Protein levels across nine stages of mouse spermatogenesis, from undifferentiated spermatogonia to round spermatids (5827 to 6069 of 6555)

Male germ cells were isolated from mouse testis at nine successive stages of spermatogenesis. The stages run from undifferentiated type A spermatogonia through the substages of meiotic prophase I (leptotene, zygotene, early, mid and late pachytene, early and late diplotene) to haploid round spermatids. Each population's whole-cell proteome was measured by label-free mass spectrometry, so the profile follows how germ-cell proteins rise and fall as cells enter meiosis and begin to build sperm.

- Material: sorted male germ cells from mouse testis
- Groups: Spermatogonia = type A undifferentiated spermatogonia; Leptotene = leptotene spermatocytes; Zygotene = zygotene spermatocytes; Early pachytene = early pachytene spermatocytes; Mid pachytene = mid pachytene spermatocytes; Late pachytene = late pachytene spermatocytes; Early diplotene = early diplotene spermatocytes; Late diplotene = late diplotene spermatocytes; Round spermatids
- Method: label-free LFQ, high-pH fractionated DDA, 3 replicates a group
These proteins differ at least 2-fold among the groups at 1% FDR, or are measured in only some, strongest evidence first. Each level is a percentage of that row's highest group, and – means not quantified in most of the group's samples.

gene_name,name,Spermatogonia,Leptotene,Zygotene,Early pachytene,Mid pachytene,Late pachytene,Early diplotene,Late diplotene,Round spermatids
Cep290,Centrosomal protein of 290 kDa,24,26,69,100,60,43,35,33,38
Adrm1,Proteasomal ubiquitin receptor ADRM1,51,70,54,46,62,100,71,72,74
Ehd3,EH domain-containing protein 3,74,100,70,92,–,23,–,–,63
Icam1,Intercellular adhesion molecule 1,61,100,94,32,–,–,–,–,–
Mapk9,Mitogen-activated protein kinase 9,83,100,84,55,45,49,47,49,62
Jak1,Tyrosine-protein kinase JAK1,66,31,41,41,–,–,53,52,100
Sfxn4,Sideroflexin-4,21,64,100,73,24,17,25,29,26
Prkab2,5'-AMP-activated protein kinase subunit beta-2,32,65,71,52,49,55,52,100,95
Grk5,G protein-coupled receptor kinase 5,49,45,100,45,24,–,–,–,–
Tbc1d2b,TBC1 domain family member 2B,98,24,–,27,94,82,77,100,–
Btbd1,BTB/POZ domain-containing protein 1,68,33,24,33,90,100,62,84,95
Hdhd3,Haloacid dehalogenase-like hydrolase domain-containing protein 3,43,27,–,25,25,81,100,34,35
Ndufb7,NADH dehydrogenase [ubiquinone] 1 beta subcomplex subunit 7,45,33,44,52,73,100,62,60,70
Azi2,5-azacytidine-induced protein 2,36,100,63,62,17,–,47,–,81
Dis3l,DIS3-like exonuclease 1,–,–,40,100,100,36,54,21,93
Rmnd1,Required for meiotic nuclear division protein 1 homolog,90,64,100,82,39,39,41,32,42
Tpm1,Tropomyosin alpha-1 chain,100,34,22,10,14,28,30,36,17
Trmo,tRNA (adenine(37)-N6)-methyltransferase,100,58,41,28,–,–,–,–,–
Rtn3,Reticulon-3,48,100,81,78,68,79,70,77,90
Jup,Junction plakoglobin,26,100,68,35,–,–,–,–,–
Nde1,Nuclear distribution protein nudE homolog 1,100,52,–,61,88,66,28,–,–
Btrc,F-box/WD repeat-containing protein 1A,30,47,43,60,71,69,67,100,53
Ccer1,Coiled-coil domain-containing glutamate-rich protein 1,25,58,100,90,36,73,57,75,67
Acot11,Acyl-coenzyme A thioesterase 11,100,28,36,23,–,–,–,–,–
Tmem87b,Transmembrane protein 87B,58,37,100,75,38,27,36,45,46
Ppp2r3d,Serine/threonine-protein phosphatase 2A regulatory subunit B'' subunit delta,19,18,46,39,86,40,100,41,–
Ankrd27,Ankyrin repeat domain-containing protein 27,27,–,45,53,42,37,27,100,74
Fgfr1op2,FGFR1 oncogene partner 2 homolog,52,78,100,90,54,63,56,49,46
Banp,Protein BANP,40,41,100,84,58,42,40,32,–
Polr1c,DNA-directed RNA polymerases I and III subunit RPAC1,100,65,63,68,71,74,50,49,50
Ing3,Inhibitor of growth protein 3,45,100,53,50,30,29,28,57,43
Mrpl22,Large ribosomal subunit protein uL22m,100,54,76,72,72,68,70,57,48
Lcor,Ligand-dependent corepressor,100,61,31,27,–,–,–,–,–
Trub1,Pseudouridylate synthase TRUB1,100,92,62,45,62,86,64,33,36
Zscan21,Zinc finger and SCAN domain-containing protein 21,71,64,39,44,48,65,61,72,100
Yif1b,Protein YIF1B,44,56,66,74,87,90,87,100,88
Syn1,Synapsin-1,100,49,36,18,–,–,–,–,–
Taco1,Translational activator of cytochrome c oxidase 1,64,42,77,77,100,90,63,75,79
Ten1,CST complex subunit TEN1,79,59,45,45,62,61,58,75,100
Nme6,Nucleoside diphosphate kinase 6,61,45,100,92,61,61,49,56,38
Llph,Protein LLP homolog,100,56,86,60,60,89,75,62,43
Cpa5/Cpa1,Carboxypeptidase A5,100,76,–,56,35,31,39,18,29
Hebp1,Heme-binding protein 1,66,100,68,39,27,29,–,36,85
Dmd,Dystrophin,76,100,56,21,95,78,42,93,72
Copz1,Coatomer subunit zeta-1,71,66,49,63,84,75,79,90,100
Usp33,Ubiquitin carboxyl-terminal hydrolase 33,63,82,62,100,68,49,–,–,31
Myo1f,Unconventional myosin-If,21,34,100,85,54,30,–,49,51
Tpcn1,Two pore calcium channel protein 1,100,–,–,–,22,34,52,46,36
Aip,AH receptor-interacting protein,100,94,67,47,59,55,50,62,62
Dda1,DET1- and DDB1-associated protein 1,54,83,47,71,85,100,85,63,58
Nr2f6,Nuclear receptor subfamily 2 group F member 6,100,23,–,14,–,–,–,–,–
Kif21b,Kinesin-like protein KIF21B,22,33,55,62,34,57,100,77,81
Pex26,Peroxisome assembly protein 26,38,42,72,57,89,66,83,86,100
Mcm10,Protein MCM10 homolog,100,28,–,10,14,–,–,24,–
Mepce,7SK snRNA methylphosphate capping enzyme,56,100,80,57,77,64,48,52,42
Rabggta,Geranylgeranyl transferase type-2 subunit alpha,47,79,66,53,66,80,67,77,100
Rps26,Small ribosomal subunit protein eS26,100,45,38,32,39,33,62,72,50
Kansl1,KAT8 regulatory NSL complex subunit 1,100,68,46,23,–,–,–,–,–
Cpped1,Serine/threonine-protein phosphatase CPPED1,100,51,47,43,54,57,39,45,55
Rbfa,"Putative ribosome-binding factor A, mitochondrial",100,37,39,41,42,29,–,–,22
Wdr18,WD repeat-containing protein 18,81,61,63,53,46,65,41,100,81
Znf668,Zinc finger protein 668,–,–,–,–,34,–,–,100,56
Dffa,DNA fragmentation factor subunit alpha,41,65,64,51,75,100,93,75,89
Tnks/Tnks2,Poly [ADP-ribose] polymerase tankyrase-1,44,54,35,44,76,83,78,100,77
Eif1,Eukaryotic translation initiation factor 1,65,86,100,67,46,98,47,39,48
Bpi,Bactericidal permeability-increasing protein,–,–,–,–,–,30,32,100,99
Ndst2,Bifunctional heparan sulfate N-deacetylase/N-sulfotransferase 2,56,–,31,80,100,93,85,71,57
Bcar1,Breast cancer anti-estrogen resistance protein 1,100,72,48,42,41,56,60,76,68
Rimoc1,RAB7A-interacting MON1-CCZ1 complex subunit 1,42,57,100,86,64,48,49,33,34
Mpped2,Metallophosphoesterase MPPED2,100,80,46,37,–,–,–,–,–
Serhl,Serine hydrolase-like protein,100,–,22,–,41,30,–,–,–
Snx32,Sorting nexin-32,–,–,42,27,88,90,100,62,45
Lrrc1,Leucine-rich repeat-containing protein 1,68,100,83,52,30,39,49,68,53
Brox,BRO1 domain-containing protein BROX,70,100,47,45,84,55,73,68,80
Mff,Mitochondrial fission factor,47,65,73,100,90,39,70,73,83
Nhej1,Non-homologous end-joining factor 1,71,44,77,77,100,96,92,90,72
Hdac3,Histone deacetylase 3,100,69,41,53,47,52,35,43,57
Map2k3,Dual specificity mitogen-activated protein kinase kinase 3,57,70,100,90,51,50,41,38,59
Peg3,Paternally-expressed gene 3 protein,100,64,43,32,18,25,37,25,26
Eif4e2,Eukaryotic translation initiation factor 4E type 2,73,100,55,44,79,52,59,57,43
Hyal2,Hyaluronidase-2,–,97,100,72,23,28,–,–,–
Mknk2,MAP kinase-interacting serine/threonine-protein kinase 2,32,100,–,–,21,33,39,–,–
Cdk6,Cyclin-dependent kinase 6,100,50,33,23,–,–,–,–,–
Akt3,RAC-gamma serine/threonine-protein kinase,90,100,79,52,44,33,40,33,51
Commd7,COMM domain-containing protein 7,41,100,31,31,29,33,44,30,–
Arl8a,ADP-ribosylation factor-like protein 8A,74,76,75,88,50,41,59,75,100
Nubpl,Iron-sulfur cluster transfer protein NUBPL,67,42,85,100,54,43,40,48,37
Myo9b,Unconventional myosin-IXb,100,100,88,76,57,69,51,50,50
Tfdp1,Transcription factor Dp-1,100,58,27,48,81,–,68,36,–
Naca,"Nascent polypeptide-associated complex subunit alpha, muscle-specific form",98,67,47,50,89,86,81,92,100
Cdipt,CDP-diacylglycerol--inositol 3-phosphatidyltransferase,100,–,51,43,13,–,–,–,–
Ss18l1,Calcium-responsive transactivator,25,–,–,–,100,80,–,–,–
Spc24,Kinetochore protein Spc24,91,100,62,46,47,63,71,78,50
Q9CQ90,Uncharacterized protein C9orf85 homolog,90,31,54,83,85,79,100,87,58
Clpp,"ATP-dependent Clp protease proteolytic subunit, mitochondrial",100,64,75,64,45,43,47,53,48
Tia1,Cytotoxic granule associated RNA binding protein TIA1,35,35,36,26,100,57,–,48,51
Calb2,Calretinin,70,89,60,39,100,41,44,60,27
Ano6,Anoctamin-6,100,–,–,14,–,–,–,–,–
Mrps21,Small ribosomal subunit protein bS21m,70,41,89,97,100,92,85,95,58
Polr1e,DNA-directed RNA polymerase I subunit RPA49,96,88,70,67,100,86,71,69,49
Cenpn,Centromere protein N,39,63,97,100,66,86,100,84,64
Agtpbp1,Cytosolic carboxypeptidase 1,–,80,66,54,34,46,44,43,100
Rnf167,E3 ubiquitin-protein ligase RNF167,38,27,80,74,53,47,100,69,46
Knstrn,Small kinetochore-associated protein,90,–,39,30,42,81,58,79,100
Fam185a,Protein FAM185A,38,–,33,–,28,38,62,48,100
Phrf1,PHD and RING finger domain-containing protein 1,58,47,52,100,77,97,74,59,76
Tpgs2,Tubulin polyglutamylase complex subunit 2,19,66,100,68,56,13,39,42,99
Mrpl48,Large ribosomal subunit protein mL48,76,100,61,52,50,46,43,49,59
Hps3,BLOC-2 complex member HPS3,100,39,50,24,37,–,–,59,80
Cfap61,Cilia- and flagella-associated protein 61,–,–,–,–,–,29,35,62,100
Clcn7,H(+)/Cl(-) exchange transporter 7,53,66,100,75,56,58,68,41,52
Znf319,Zinc finger protein 319,36,33,33,100,49,51,87,75,60
Itgb1bp1,Integrin beta-1-binding protein 1,33,100,56,–,42,–,–,28,45
Rfx1,MHC class II regulatory factor RFX1,57,41,36,40,81,75,79,100,75
Ndufaf4,NADH dehydrogenase [ubiquinone] 1 alpha subcomplex assembly factor 4,28,100,86,68,86,45,64,59,74
Ttll1,Polyglutamylase complex subunit TTLL1,41,62,31,28,47,100,86,98,98
Fam151a,Protein FAM151A,–,25,100,76,–,–,–,–,–
Cemip2,Cell surface hyaluronidase,100,56,56,53,–,40,–,–,–
Tti1,TELO2-interacting protein 1 homolog,92,67,54,47,100,88,62,38,52
Dnajc5,DnaJ homolog subfamily C member 5,65,100,90,95,75,60,50,57,52
Strip2,Striatin-interacting proteins 2,–,55,100,31,–,–,–,41,31
Riok2,Serine/threonine-protein kinase RIO2,100,45,61,29,–,49,55,–,–
Septin3,Neuronal-specific septin-3,100,49,28,20,–,–,–,–,–
Ythdf3,YTH domain-containing family protein 3,100,80,43,48,27,43,39,–,42
Wars2,"Tryptophan--tRNA ligase, mitochondrial",19,13,19,24,21,17,14,–,100
Lrrc57,Leucine-rich repeat-containing protein 57,43,55,73,100,39,37,36,32,48
Ufc1,Ubiquitin-fold modifier-conjugating enzyme 1,98,60,45,65,75,75,100,84,89
Dus4l,tRNA-dihydrouridine(20a/20b) synthase [NAD(P)+]-like,100,74,59,48,76,74,39,52,43
Oxa1l,Mitochondrial inner membrane protein OXA1L,86,100,38,71,41,38,46,41,29
Med31,Mediator of RNA polymerase II transcription subunit 31,37,79,100,95,95,57,83,91,63
Eef1a2,Elongation factor 1-alpha 2,–,–,28,–,–,27,100,–,–
Dnajc1,DnaJ homolog subfamily C member 1,100,75,74,68,62,50,44,48,48
Marchf5,E3 ubiquitin-protein ligase MARCHF5,58,81,100,76,46,56,39,43,40
Ints12,Integrator complex subunit 12,75,69,73,87,100,86,49,55,59
Cdca5,Sororin,100,49,–,–,18,–,–,49,23
Cd9,CD9 antigen,100,58,62,37,–,–,–,–,–
Pptc7,Protein phosphatase PTC7 homolog,93,96,42,35,52,58,38,57,100
Myorg,Myogenesis-regulating glycosidase,100,47,72,75,48,57,–,–,–
Ogg1,N-glycosylase/DNA lyase,29,49,41,47,61,100,56,63,68
Gbp2,Guanylate-binding protein 2,100,23,–,–,76,–,–,–,–
Tp53bp2,Apoptosis-stimulating of p53 protein 2,88,100,63,30,–,40,–,96,83
Stx16,Syntaxin-16,100,77,95,88,57,42,34,52,60
Cth,Cystathionine gamma-lyase,100,25,31,–,–,–,–,–,–
Ugcg,Ceramide glucosyltransferase,100,–,–,–,34,37,–,–,–
Dynll1,"Dynein light chain 1, cytoplasmic",41,63,85,70,79,83,53,100,82
Glrx5,"Glutaredoxin-related protein 5, mitochondrial",100,63,52,35,54,55,39,76,60
Get4,Golgi to ER traffic protein 4 homolog,91,54,49,56,58,83,65,80,100
Thbs3,Thrombospondin-3,100,59,24,–,–,–,–,–,–
Rpl12,Large ribosomal subunit protein uL11,100,72,67,67,57,44,62,75,74
Uvrag,UV radiation resistance-associated protein,53,100,76,63,50,51,52,40,45
Mrpl10,Large ribosomal subunit protein uL10m,69,59,54,83,100,47,64,35,43
Mapkapk5,MAP kinase-activated protein kinase 5,100,69,83,45,42,55,–,–,54
Bloc1s2,Biogenesis of lysosome-related organelles complex 1 subunit 2,43,73,55,42,97,86,92,100,83
Clmn,Calmin,42,30,–,62,–,21,90,69,100
Lrp6,Low-density lipoprotein receptor-related protein 6,64,74,100,92,22,–,–,–,–
Catip,Ciliogenesis-associated TTC17-interacting protein,–,–,–,–,–,–,31,99,100
Surf2,Surfeit locus protein 2,58,100,39,31,48,45,22,–,–
Homez,Homeobox and leucine zipper protein Homez,100,–,77,29,26,12,28,27,98
Pigw,Glucosaminyl-phosphatidylinositol-acyltransferase PIGW,–,38,78,100,–,–,–,84,75
Cd151,CD151 antigen,100,71,58,62,36,34,45,96,55
Taf8,Transcription initiation factor TFIID subunit 8,35,84,81,86,73,96,100,74,82
Taf11,Transcription initiation factor TFIID subunit 11,22,74,91,100,42,85,75,62,51
Rheb,GTP-binding protein Rheb,43,100,71,77,84,74,70,79,74
Kif16b,Kinesin-like protein KIF16B,26,30,66,100,24,27,30,–,–
Smug1,Single-strand selective monofunctional uracil DNA glycosylase,42,100,76,59,64,62,66,62,80
Gpalpp1,GPALPP motifs-containing protein 1,55,41,30,37,–,33,39,70,100
Tmem38b,Trimeric intracellular cation channel type B,–,19,53,100,58,62,72,82,47
Rfxap,Regulatory factor X-associated protein,35,53,39,61,100,86,61,60,55
Tcn2,Transcobalamin-2,24,100,77,29,–,–,–,–,–
Mocs1,Molybdenum cofactor biosynthesis protein 1,100,–,–,15,14,–,–,–,–
Tmem11,"Transmembrane protein 11, mitochondrial",100,89,97,95,64,58,46,69,85
Rpsa,Small ribosomal subunit protein uS2,100,71,55,47,59,58,57,60,58
Meaf6,Chromatin modification-related protein MEAF6,97,71,45,59,66,56,64,100,62
Ntaq1,Protein N-terminal glutamine amidohydrolase,100,68,71,81,21,–,85,29,–
Zcchc10,Zinc finger CCHC domain-containing protein 10,25,–,28,33,32,38,54,100,33
Rpl26,Large ribosomal subunit protein uL24,100,76,50,70,62,53,67,25,32
Phf20,PHD finger protein 20,76,47,42,100,93,95,43,38,31
Dsp,Desmoplakin,33,53,100,40,34,18,26,48,29
Dcaf17,DDB1- and CUL4-associated factor 17,61,44,62,54,57,80,68,100,75
Cbx1,Chromobox protein homolog 1,70,83,74,51,37,56,56,100,64
Ankrd11,Ankyrin repeat domain-containing protein 11,100,80,43,34,–,–,–,–,–
Btbd18,BTB/POZ domain-containing protein 18,50,31,62,100,69,51,54,31,–
Mrpl44,Large ribosomal subunit protein mL44,100,41,56,50,57,60,56,50,52
Usf2,Upstream stimulatory factor 2,100,31,27,21,–,–,–,–,–
Kdm4a,Lysine-specific demethylase 4A,18,23,100,24,22,16,41,42,57
Lsm2,U6 snRNA-associated Sm-like protein LSm2,68,67,95,100,69,50,68,69,71
Ess2,Splicing factor ESS-2 homolog,100,63,57,50,67,77,86,82,80
Smim14,Small integral membrane protein 14,–,–,–,19,100,50,65,81,–
Inip,SOSS complex subunit C,69,70,100,52,34,40,51,70,58
Supt20h,Transcription factor SPT20 homolog,44,34,–,–,24,40,79,84,100
Sac3d1,SAC3 domain-containing protein 1,75,100,58,42,48,49,68,69,67
Zc3h3,Zinc finger CCCH domain-containing protein 3,52,–,–,36,52,74,78,68,100
Rev1,DNA repair protein REV1,36,76,57,45,72,100,87,51,–
Ago1,Protein argonaute-1,65,100,71,38,35,–,–,–,–
Hdac4,Histone deacetylase 4,100,55,64,15,43,13,55,52,20
Sacs,Sacsin,75,69,100,76,36,34,38,26,44
Gnai1,Guanine nucleotide-binding protein G(i) subunit alpha-1,49,100,81,40,22,–,–,–,24
Gpatch8,G patch domain-containing protein 8,61,53,47,51,73,100,83,92,88
Zfyve26,Zinc finger FYVE domain-containing protein 26,67,100,42,40,47,55,58,59,59
Tmem254,Transmembrane protein 254,100,38,59,35,–,–,–,–,–
Rad1,Cell cycle checkpoint protein RAD1,39,66,67,86,91,100,55,46,38
Fbxw2,F-box/WD repeat-containing protein 2,32,55,100,97,89,–,–,–,44
Atp5me,"ATP synthase F(0) complex subunit e, mitochondrial",53,43,47,46,84,93,39,100,73
Pex19,Peroxisomal biogenesis factor 19,100,63,54,49,67,94,92,86,81
Cox16,"Cytochrome c oxidase assembly protein COX16 homolog, mitochondrial",25,32,96,100,69,69,81,44,82
Elp5,Elongator complex protein 5,100,61,48,39,74,76,78,58,80
Bahd1,Bromo adjacent homology domain-containing 1 protein,100,81,27,34,–,–,–,–,–
P4htm,Transmembrane prolyl 4-hydroxylase,–,83,100,73,59,85,43,36,47
Lama2,Laminin subunit alpha-2,30,37,39,58,49,54,42,66,100
Ttn,Titin,75,100,63,58,30,28,40,46,55
Tp53rkb,EKC/KEOPS complex subunit Tp53rkb,91,100,79,60,61,50,49,58,53
Tbrg1,Transforming growth factor beta regulator 1,100,75,49,62,61,44,37,43,47
Ret,Proto-oncogene tyrosine-protein kinase receptor Ret,100,43,42,–,34,15,28,–,–
Lin37,Protein lin-37 homolog,–,–,26,–,72,61,100,86,90
Erbb4,Receptor tyrosine-protein kinase erbB-4,–,34,33,83,–,100,–,–,–
Galnt7,N-acetylgalactosaminyltransferase 7,100,73,80,93,65,59,51,49,55
Srek1,Splicing regulatory glutamine/lysine-rich protein 1,78,39,51,61,69,67,100,72,97
Nfkbib,NF-kappa-B inhibitor beta,44,100,77,61,81,88,84,76,79
Mthfd2l,"Bifunctional methylenetetrahydrofolate dehydrogenase/cyclohydrolase 2, mitochondrial",–,–,–,29,65,41,71,100,–
Dgcr2,Integral membrane protein DGCR2/IDD,21,–,–,100,68,34,–,–,–
Mettl6,tRNA N(3)-cytidine methyltransferase METTL6,50,44,36,54,100,89,62,52,58
Tm7sf3,Transmembrane 7 superfamily member 3,64,100,99,26,–,–,–,–,–
Polr1g,DNA-directed RNA polymerase I subunit RPA34,85,85,49,51,84,100,89,58,52
Rap1a,Ras-related protein Rap-1A,40,95,100,89,70,69,44,55,61
Adck5,Uncharacterized aarF domain-containing protein kinase 5,44,64,100,76,44,57,47,61,59
Helb,DNA helicase B,100,18,21,23,31,28,60,67,–
Mrpl33,Large ribosomal subunit protein bL33m,100,53,68,80,57,69,45,48,52
Sparc,SPARC,55,–,27,37,18,–,–,100,–
Rusc2,AP-4 complex accessory subunit RUSC2,–,40,44,34,25,31,71,96,100
Ier3ip1,Immediate early response 3-interacting protein 1,31,44,75,60,67,82,19,100,62
Chchd2,Coiled-coil-helix-coiled-coil-helix domain-containing protein 2,100,39,73,88,35,39,42,37,75
Bud23,18S rRNA (guanine-N(7))-methyltransferase,100,84,50,35,23,36,22,35,44
Lrrc28,Leucine-rich repeat-containing protein 28,61,43,–,28,77,83,76,65,100
Gtf3c6,General transcription factor 3C polypeptide 6,41,73,45,61,62,75,81,98,100
Sigmar1,Sigma non-opioid intracellular receptor 1,100,64,47,43,–,–,50,99,77
Snrpg,Small nuclear ribonucleoprotein G,54,62,44,65,44,58,100,79,73
Q91WD4,UPF0415 protein C7orf25 homolog,58,–,28,42,74,100,99,–,–
Nudt15,Nucleotide triphosphate diphosphatase NUDT15,91,37,29,33,53,64,99,67,100
Cnp,"2',3'-cyclic-nucleotide 3'-phosphodiesterase",100,75,54,92,33,–,–,–,33
Col4a1,Collagen alpha-1(IV) chain,41,52,51,100,38,–,–,–,60
Snapc3,snRNA-activating protein complex subunit 3,100,96,26,60,51,–,–,–,–
Chst12,Carbohydrate sulfotransferase 12,49,31,53,50,47,41,60,100,81
Sestd1,SEC14 domain and spectrin repeat-containing protein 1,93,47,61,98,100,77,56,50,49